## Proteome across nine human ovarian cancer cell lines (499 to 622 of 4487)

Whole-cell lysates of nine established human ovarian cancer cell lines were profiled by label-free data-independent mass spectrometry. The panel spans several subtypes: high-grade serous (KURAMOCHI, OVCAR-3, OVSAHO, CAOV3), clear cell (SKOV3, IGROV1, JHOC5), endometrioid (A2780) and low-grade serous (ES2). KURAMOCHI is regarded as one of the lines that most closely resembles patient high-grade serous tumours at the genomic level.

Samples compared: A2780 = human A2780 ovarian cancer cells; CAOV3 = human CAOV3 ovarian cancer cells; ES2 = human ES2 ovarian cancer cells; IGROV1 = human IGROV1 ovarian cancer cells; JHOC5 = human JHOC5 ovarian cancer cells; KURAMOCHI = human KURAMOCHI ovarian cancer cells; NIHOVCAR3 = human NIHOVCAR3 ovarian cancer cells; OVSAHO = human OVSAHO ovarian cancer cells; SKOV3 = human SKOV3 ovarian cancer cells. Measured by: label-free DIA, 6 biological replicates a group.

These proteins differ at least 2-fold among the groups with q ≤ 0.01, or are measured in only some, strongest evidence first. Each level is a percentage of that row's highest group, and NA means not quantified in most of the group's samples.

| symbol | protein | A2780 | CAOV3 | ES2 | IGROV1 | JHOC5 | KURAMOCHI | NIHOVCAR3 | OVSAHO | SKOV3 |
| --- | --- | --- | --- | --- | --- | --- | --- | --- | --- | --- |
| ACTN1 | Alpha-actinin-1 | 22 | 86 | 37 | 21 | 83 | 98 | 55 | 30 | 100 |
| MYH11 | Myosin-11 | 4 | 30 | 19 | 8 | 73 | 94 | 24 | 17 | 100 |
| NAPG | Gamma-soluble NSF attachment protein | 48 | 100 | 54 | 18 | 45 | 39 | 60 | 26 | 62 |
| LMNB2 | Lamin-B2 | 54 | 36 | 66 | 100 | 21 | 54 | 38 | 40 | 87 |
| HSPG2 | Basement membrane-specific heparan sulfate proteoglycan core protein | 21 | 19 | NA | 9 | 68 | 100 | 19 | 50 | 26 |
| ARHGAP1 | Rho GTPase-activating protein 1 | 27 | 21 | 34 | 32 | 29 | 42 | 60 | 48 | 100 |
| CNPY2 | Protein canopy homolog 2 | 30 | 63 | 22 | 36 | 32 | 21 | 22 | 100 | 30 |
| VASP | Vasodilator-stimulated phosphoprotein | 57 | 21 | 43 | 32 | 100 | 87 | 24 | 25 | 56 |
| PRDX6 | Peroxiredoxin-6 | 34 | 21 | 26 | 39 | 28 | 84 | 43 | 100 | 30 |
| GET3 | ATPase GET3 | 35 | 78 | 31 | 47 | 32 | 44 | 21 | 100 | 67 |
| ECE1 | Endothelin-converting enzyme 1 | 8 | 25 | 13 | 30 | 100 | 30 | 10 | 23 | 28 |
| ACAT1 | Acetyl-CoA acetyltransferase, mitochondrial | 44 | 23 | 29 | 43 | 55 | 66 | 21 | 100 | 55 |
| F3 | Tissue factor | NA | 74 | 3 | 24 | NA | NA | NA | NA | 100 |
| LGALS3 | Galectin-3 | NA | 77 | 14 | NA | NA | 11 | 100 | 17 | 54 |
| PPIF | Peptidyl-prolyl cis-trans isomerase F, mitochondrial | 16 | 58 | 40 | 19 | 65 | 18 | 27 | 100 | 17 |
| KLHL14 | Kelch-like protein 14 | 8 | NA | NA | 12 | 10 | 25 | 100 | 45 | NA |
| IGFBP7 | Insulin-like growth factor-binding protein 7 | NA | 3 | NA | NA | NA | 100 | NA | NA | 15 |
| SEC23A | Protein transport protein Sec23A | 50 | 21 | 36 | 54 | 44 | 100 | 36 | 55 | 71 |
| RBPMS | RNA-binding protein with multiple splicing | 35 | NA | NA | 73 | 100 | 11 | 8 | NA | 57 |
| STAT3 | Signal transducer and activator of transcription 3 | 29 | 50 | 21 | 77 | 89 | 62 | 39 | 39 | 100 |
| CAV2 | Caveolin-2 | NA | 7 | 8 | NA | 100 | 4 | NA | NA | 59 |
| JUP | Junction plakoglobin | NA | 87 | NA | 21 | 36 | 75 | 100 | 54 | 19 |
| PWP2 | Periodic tryptophan protein 2 homolog | 89 | 39 | 74 | 63 | 35 | 20 | 100 | 36 | 42 |
| SLC25A24 | Mitochondrial adenyl nucleotide antiporter SLC25A24 | 20 | 52 | 48 | 63 | 72 | 100 | 35 | 62 | 46 |
| ESYT2 | Extended synaptotagmin-2 | 21 | 63 | 39 | 29 | 37 | 100 | 32 | 80 | 48 |
| SRI | Sorcin | 21 | 94 | 51 | 38 | 45 | 62 | 31 | 100 | 41 |
| MGMT | Methylated-DNA--protein-cysteine methyltransferase | 30 | 25 | NA | 10 | NA | 81 | 96 | 100 | 50 |
| ACOT9 | Acyl-coenzyme A thioesterase 9, mitochondrial | 22 | 21 | 24 | 28 | 100 | 56 | 35 | 55 | 52 |
| GLA | Alpha-galactosidase A | 28 | 100 | NA | 75 | 37 | 27 | 64 | 24 | 11 |
| C1orf198 | Uncharacterized protein C1orf198 | 47 | 15 | NA | 15 | 10 | 100 | NA | 28 | 13 |
| MCM3 | DNA replication licensing factor MCM3 | 100 | 96 | 63 | 98 | 65 | 46 | 53 | 21 | 36 |
| GSTM3 | Glutathione S-transferase Mu 3 | NA | 9 | 21 | 25 | NA | 100 | 17 | 46 | 13 |
| ENDOD1 | Endonuclease domain-containing 1 protein | 9 | 85 | 25 | 13 | 19 | 100 | 28 | 24 | 25 |
| ETFA | Electron transfer flavoprotein subunit alpha, mitochondrial | 53 | 100 | 38 | 70 | 21 | 50 | 35 | 73 | 77 |
| DYNC1LI2 | Cytoplasmic dynein 1 light intermediate chain 2 | 40 | 32 | 28 | 45 | 34 | 54 | 56 | 21 | 100 |
| RDH11 | Retinol dehydrogenase 11 | 39 | 100 | 54 | 36 | 32 | 46 | 63 | 22 | 34 |
| ATOX1 | Copper transport protein ATOX1 | 41 | 42 | 51 | 22 | 79 | 100 | 25 | 55 | 46 |
| GNB1 | Guanine nucleotide-binding protein G(I)/G(S)/G(T) subunit beta-1 | 18 | 42 | 48 | 49 | 48 | 88 | 56 | 24 | 100 |
| CPT2 | Carnitine O-palmitoyltransferase 2, mitochondrial | 50 | 70 | 24 | 36 | 21 | 90 | 72 | 100 | 25 |
| ATP1B1 | Sodium/potassium-transporting ATPase subunit beta-1 | 8 | 94 | 39 | 100 | 76 | 53 | 31 | 51 | 50 |
| IDH1 | Isocitrate dehydrogenase [NADP] cytoplasmic | 53 | 62 | 22 | 100 | 32 | 50 | 71 | 33 | 48 |
| GLRX | Glutaredoxin-1 | 12 | 100 | 92 | 23 | 51 | 11 | NA | NA | 24 |
| GINS3 | DNA replication complex GINS protein PSF3 | 86 | 15 | 72 | 82 | 100 | 13 | 29 | 20 | 49 |
| MACROH2A2 | Core histone macro-H2A.2 | 100 | 63 | NA | NA | 26 | 13 | 81 | 73 | 39 |
| RBMS2 | RNA-binding motif, single-stranded-interacting protein 2 | 13 | 93 | 18 | 56 | 100 | 39 | 45 | 27 | 48 |
| PLIN3 | Perilipin-3 | 24 | 25 | 44 | 33 | 43 | 34 | 22 | 24 | 100 |
| LAMB2 | Laminin subunit beta-2 | 62 | 11 | NA | 49 | 12 | 90 | 38 | 100 | 12 |
| RAB3GAP1 | Rab3 GTPase-activating protein catalytic subunit | 82 | 71 | 61 | 16 | 73 | 100 | 80 | 79 | 67 |
| VTA1 | Vacuolar protein sorting-associated protein VTA1 homolog | 19 | 41 | 50 | 42 | 67 | 80 | 100 | 38 | 88 |
| TRAM1 | Translocating chain-associated membrane protein 1 | 18 | 100 | 17 | 15 | 36 | 47 | 35 | 19 | 84 |
| DUSP3 | Dual specificity protein phosphatase 3 | 28 | 29 | 36 | 59 | 100 | 40 | 34 | 22 | 54 |
| PGM3 | Phosphoacetylglucosamine mutase | 36 | 62 | 65 | 38 | 36 | 81 | 32 | 22 | 100 |
| RO60 | RNA-binding protein RO60 | 45 | 20 | 40 | 32 | 17 | 100 | 27 | 45 | 36 |
| NT5E | 5'-nucleotidase | NA | 33 | 100 | NA | 10 | 18 | NA | NA | 18 |
| TAP2 | Antigen peptide transporter 2 | 100 | 93 | NA | 14 | 98 | NA | NA | 31 | 64 |
| RAB32 | Ras-related protein Rab-32 | 17 | 72 | 65 | 18 | 65 | 54 | 63 | 38 | 100 |
| GNS | N-acetylglucosamine-6-sulfatase | 25 | 100 | 22 | 46 | 49 | 55 | 31 | 26 | 44 |
| CAPZA2 | F-actin-capping protein subunit alpha-2 | 36 | 67 | 22 | 67 | 30 | 100 | 32 | 79 | 36 |
| PPAT | Amidophosphoribosyltransferase | 100 | 39 | 57 | 56 | 41 | 39 | 50 | 35 | 20 |
| UBE2H | Ubiquitin-conjugating enzyme E2 H | 20 | 34 | 23 | 48 | 33 | 100 | 39 | 83 | 34 |
| EMG1 | Ribosomal RNA small subunit methyltransferase NEP1 | 100 | 78 | 98 | 70 | 99 | 22 | 58 | 49 | 31 |
| SHTN1 | Shootin-1 | NA | 100 | 17 | 56 | 32 | 45 | 67 | 64 | 94 |
| MTCH1 | Mitochondrial carrier homolog 1 | 18 | 70 | 61 | 26 | 60 | 100 | 60 | 74 | 57 |
| NES | Nestin | 100 | 5 | NA | 37 | NA | 34 | 12 | 10 | 9 |
| EHD1 | EH domain-containing protein 1 | 22 | 72 | 96 | 63 | 94 | 100 | 75 | 60 | 74 |
| FAHD1 | Oxaloacetate tautomerase FAHD1, mitochondrial | 25 | 29 | 22 | 49 | 66 | 38 | 100 | 19 | 47 |
| STX12 | Syntaxin-12 | 27 | 71 | 56 | 38 | 46 | 100 | 16 | 32 | 41 |
| MIEN1 | Migration and invasion enhancer 1 | 18 | 22 | 17 | 23 | 19 | 18 | 13 | 17 | 100 |
| SUCLA2 | Succinate--CoA ligase [ADP-forming] subunit beta, mitochondrial | 50 | 51 | 23 | 96 | 26 | 100 | 31 | 25 | 63 |
| CNN3 | Calponin-3 | 23 | 21 | 68 | 46 | 33 | 100 | 23 | 15 | 88 |
| LSS | Lanosterol synthase | 36 | 100 | 23 | 40 | 43 | 92 | 88 | 27 | 61 |
| PCBD1 | Pterin-4-alpha-carbinolamine dehydratase | 42 | 47 | 25 | 79 | 35 | 31 | 23 | 100 | 59 |
| YWHAH | 14-3-3 protein eta | 43 | 81 | 28 | 70 | 100 | 44 | 47 | 22 | 69 |
| MRE11 | Double-strand break repair protein MRE11 | 60 | 68 | 53 | 18 | 38 | 87 | 54 | 100 | 69 |
| RUFY1 | RUN and FYVE domain-containing protein 1 | 23 | 100 | 17 | 27 | 17 | 44 | 33 | 62 | 38 |
| ANXA5 | Annexin A5 | 23 | 27 | 56 | 100 | 35 | 89 | 53 | 50 | 72 |
| CHCHD2 | Coiled-coil-helix-coiled-coil-helix domain-containing protein 2 | 77 | 31 | 100 | 63 | 66 | 38 | 48 | 36 | 15 |
| PYCR3 | Pyrroline-5-carboxylate reductase 3 | 15 | 28 | 34 | 26 | 33 | 100 | 30 | 42 | 32 |
| MIX23 | Protein MIX23 | 45 | 46 | 38 | 29 | 34 | 37 | 100 | 44 | 21 |
| GGH | Gamma-glutamyl hydrolase | 23 | 83 | 54 | 96 | 100 | 24 | 43 | 39 | 80 |
| HEBP1 | Heme-binding protein 1 | 50 | 100 | 64 | 56 | 77 | 35 | 27 | 23 | 54 |
| GMDS | GDP-mannose 4,6 dehydratase | 36 | 14 | 37 | 51 | 70 | 100 | 52 | 65 | 100 |
| ATP6V1G1 | V-type proton ATPase subunit G 1 | 35 | 100 | 28 | 42 | 61 | 36 | 59 | 20 | 48 |
| KPNA1 | Importin subunit alpha-5 | 38 | 15 | 41 | 22 | 21 | 25 | 100 | 30 | 30 |
| CARHSP1 | Calcium-regulated heat-stable protein 1 | 47 | 37 | 18 | 71 | 48 | 100 | 65 | 43 | 73 |
| AMPD2 | AMP deaminase 2 | 47 | 26 | 59 | 41 | 42 | 100 | 23 | 86 | 23 |
| STIP1 | Stress-induced-phosphoprotein 1 | 58 | 23 | 100 | 61 | 54 | 53 | 64 | 59 | 41 |
| GTF2I | General transcription factor II-I | 59 | 65 | 29 | 76 | 23 | 100 | 32 | 67 | 41 |
| NOP2 | 28S rRNA (cytosine(4447)-C(5))-methyltransferase | 82 | 80 | 75 | 83 | 100 | 31 | 74 | 48 | 23 |
| ACP2 | Lysosomal acid phosphatase | 27 | 100 | 10 | 25 | NA | 43 | 27 | 31 | 24 |
| TATDN1 | Deoxyribonuclease TATDN1 | 23 | 19 | 35 | 25 | 34 | 100 | 68 | 65 | 29 |
| GSS | Glutathione synthetase | 35 | 32 | 45 | 48 | 56 | 97 | 23 | 100 | 26 |
| EIPR1 | EARP and GARP complex-interacting protein 1 | 48 | 100 | 60 | 44 | 44 | 67 | 64 | 63 | 13 |
| SERPINE1 | Plasminogen activator inhibitor 1 | NA | 6 | 100 | NA | NA | NA | NA | NA | 47 |
| CTBP2 | C-terminal-binding protein 2 | 74 | 72 | 37 | 54 | 24 | 43 | 100 | 78 | 43 |
| MCM4 | DNA replication licensing factor MCM4 | 99 | 78 | 64 | 100 | 71 | 60 | 62 | 24 | 36 |
| GPD1L | Glycerol-3-phosphate dehydrogenase 1-like protein | 19 | 15 | 22 | 32 | 11 | 57 | 41 | 100 | 18 |
| ARL8B | ADP-ribosylation factor-like protein 8B | 31 | 100 | 37 | 30 | 57 | 37 | 16 | 29 | 60 |
| AGPS | Alkyldihydroxyacetonephosphate synthase, peroxisomal | 31 | 45 | 41 | 42 | 64 | 30 | 50 | 24 | 100 |
| DNAJB1 | DnaJ homolog subfamily B member 1 | 35 | 47 | 36 | 45 | 28 | 24 | 31 | 100 | 35 |
| NSFL1C | NSFL1 cofactor p47 | 32 | 100 | 44 | 76 | 83 | 24 | 33 | 28 | 74 |
| ATP6V1B2 | V-type proton ATPase subunit B, brain isoform | 48 | 90 | 34 | 52 | 100 | 23 | 72 | 27 | 46 |
| PAFAH1B3 | Platelet-activating factor acetylhydrolase IB subunit alpha1 | 99 | 100 | 24 | 100 | 47 | 75 | 31 | 55 | 48 |
| AIFM2 | Ferroptosis suppressor protein 1 | NA | 100 | 23 | NA | 36 | 8 | 35 | 13 | 23 |
| MKI67 | Proliferation marker protein Ki-67 | 49 | 73 | 100 | 51 | 48 | 24 | 52 | 80 | 60 |
| CNDP2 | Cytosolic non-specific dipeptidase | 31 | 28 | 24 | 33 | 100 | 30 | 26 | 36 | 61 |
| RAB7A | Ras-related protein Rab-7a | 51 | 55 | 65 | 24 | 57 | 47 | 100 | 55 | 54 |
| GLUL | Glutamine synthetase | NA | 36 | 21 | 60 | 26 | 100 | 31 | 29 | 11 |
| ALDH7A1 | Alpha-aminoadipic semialdehyde dehydrogenase | 67 | 79 | 24 | 56 | 32 | 30 | 55 | 100 | 72 |
| ERAP1 | Endoplasmic reticulum aminopeptidase 1 | 100 | 39 | 25 | 23 | 51 | 18 | 34 | 56 | 21 |
| EIF2D | Eukaryotic translation initiation factor 2D | 43 | 18 | 49 | 29 | 100 | 39 | 30 | 42 | 39 |
| CS | Citrate synthase, mitochondrial | 24 | 63 | 31 | 41 | 33 | 48 | 30 | 100 | 42 |
| CC2D1A | Coiled-coil and C2 domain-containing protein 1A | 29 | 55 | 32 | 38 | 29 | 19 | 47 | 100 | 55 |
| PLP2 | Proteolipid protein 2 | 17 | 93 | 45 | NA | 62 | 30 | 26 | 96 | 100 |
| TAPBP | Tapasin | 69 | 69 | 16 | 18 | 100 | 52 | 15 | 93 | 67 |
| JUN | Transcription factor Jun | NA | 12 | 100 | 8 | 16 | 8 | 8 | 8 | 18 |
| PACSIN3 | Protein kinase C and casein kinase substrate in neurons protein 3 | 33 | 100 | 33 | 36 | 18 | 39 | 35 | 60 | 46 |
| MVP | Major vault protein | 12 | 55 | 12 | 50 | 100 | 25 | 5 | 30 | 96 |
| SORT1 | Sortilin | 21 | 82 | NA | 29 | 19 | 47 | 45 | 100 | 26 |
| NPC1 | NPC intracellular cholesterol transporter 1 | 25 | 62 | 28 | 16 | 100 | 14 | 22 | 24 | 33 |
| EIF4A2 | Eukaryotic initiation factor 4A-II | 24 | 100 | 59 | 49 | 27 | 78 | 73 | 66 | 41 |
| FKBP1A | Peptidyl-prolyl cis-trans isomerase FKBP1A | 30 | 43 | 100 | 44 | 88 | 64 | 21 | 45 | 57 |
| PACSIN2 | Protein kinase C and casein kinase substrate in neurons protein 2 | 38 | 59 | 30 | 52 | 100 | 40 | 24 | 25 | 51 |
| HACD3 | Very-long-chain (3R)-3-hydroxyacyl-CoA dehydratase 3 | 56 | 100 | 36 | 64 | 21 | 48 | 65 | 39 | 49 |